Metabolite profiles of Plasmodium falciparum 3D7-infected red blood cells treated with tadalafil analogues or atovaquone

Synchronized P. falciparum 3D7 parasites at about 24 hours after invasion were magnet-purified inside their host red blood cells. They were exposed for 2.5 hours to one of five antiplasmodial tadalafil analogues at ten times their growth-inhibitory concentration, to atovaquone as a reference antimalarial, or to DMSO vehicle. Tadalafil inhibits human phosphodiesterase 5, and its analogues also block parasite growth by a mechanism not yet defined. Atovaquone inhibits the parasite mitochondrial cytochrome bc1 complex, which the parasite needs to run dihydroorotate dehydrogenase in pyrimidine synthesis.

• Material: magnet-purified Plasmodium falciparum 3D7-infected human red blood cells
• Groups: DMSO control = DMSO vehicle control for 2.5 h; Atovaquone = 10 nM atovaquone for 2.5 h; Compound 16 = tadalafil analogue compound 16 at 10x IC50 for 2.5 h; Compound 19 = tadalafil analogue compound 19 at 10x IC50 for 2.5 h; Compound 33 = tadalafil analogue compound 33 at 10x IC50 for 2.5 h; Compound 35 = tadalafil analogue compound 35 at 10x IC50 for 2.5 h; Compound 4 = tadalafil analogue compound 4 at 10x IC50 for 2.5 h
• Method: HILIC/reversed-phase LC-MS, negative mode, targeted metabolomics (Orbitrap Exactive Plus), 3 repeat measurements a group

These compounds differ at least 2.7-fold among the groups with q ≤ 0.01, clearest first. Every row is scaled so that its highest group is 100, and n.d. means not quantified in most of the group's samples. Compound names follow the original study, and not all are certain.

name,DMSO control,Atovaquone,Compound 16,Compound 19,Compound 33,Compound 35,Compound 4
Dihydroorotic acid,3,100,4,1,2,1,2
N-Carbamoylaspartic acid,8,100,9,3,4,4,4
Pro-Glu,47,42,100,4,15,6,5
N-Acetylornithine,72,47,100,4,31,10,9
Pro-Asp,95,100,53,6,28,6,6
Pro-Val-Asn-Phe,100,50,34,<1,35,3,2
Pro-Glu-Glu,45,34,100,5,17,6,9
Acetyllysine,100,82,81,6,34,9,11
Pro-Glu-Glu-Lys,100,71,73,5,30,7,14
Pipecolic acid,100,95,45,24,30,16,30
Lysine,68,100,55,18,29,16,44
dTMP,20,7,19,100,39,20,15
Guanine,53,77,71,15,100,66,55
GDP,72,64,60,15,100,67,57
XMP,21,23,19,100,21,20,20
GMP,86,61,76,16,100,53,48
dGDP or ADP,69,59,71,22,100,69,67
dTTP,39,23,36,100,36,31,27
4-Phosphopantetheine,32,49,33,100,37,12,26
UDP,71,24,54,23,100,60,50
Hexose,19,21,25,100,28,26,26
dTDP,68,25,58,96,100,53,40
CDP,71,42,70,36,100,80,72
Alanine or Sarcosine,97,88,100,34,56,42,47
UMP,89,28,72,42,100,52,43
PRPP,100,95,64,47,47,25,26
dGMP or AMP,61,37,62,25,100,61,47
GTP,68,100,71,34,65,57,71
dAMP,50,29,51,68,100,40,27
CMP,77,35,78,79,100,61,56

Dihydroorotate and N-carbamoylaspartate, the intermediates just upstream of dihydroorotate dehydrogenase, peak with atovaquone, as expected from its block of mitochondrial electron transport. Short proline-containing peptides, likely products of hemoglobin digestion in the parasite food vacuole, are lowest with compounds 19, 35 and 4 and reduced with compound 33, while compound 16 raises Pro-Glu and Pro-Glu-Glu above control levels. Extracts come from whole infected red cells, so each value mixes host-cell and parasite metabolites. The three replicates per treatment are technical replicates.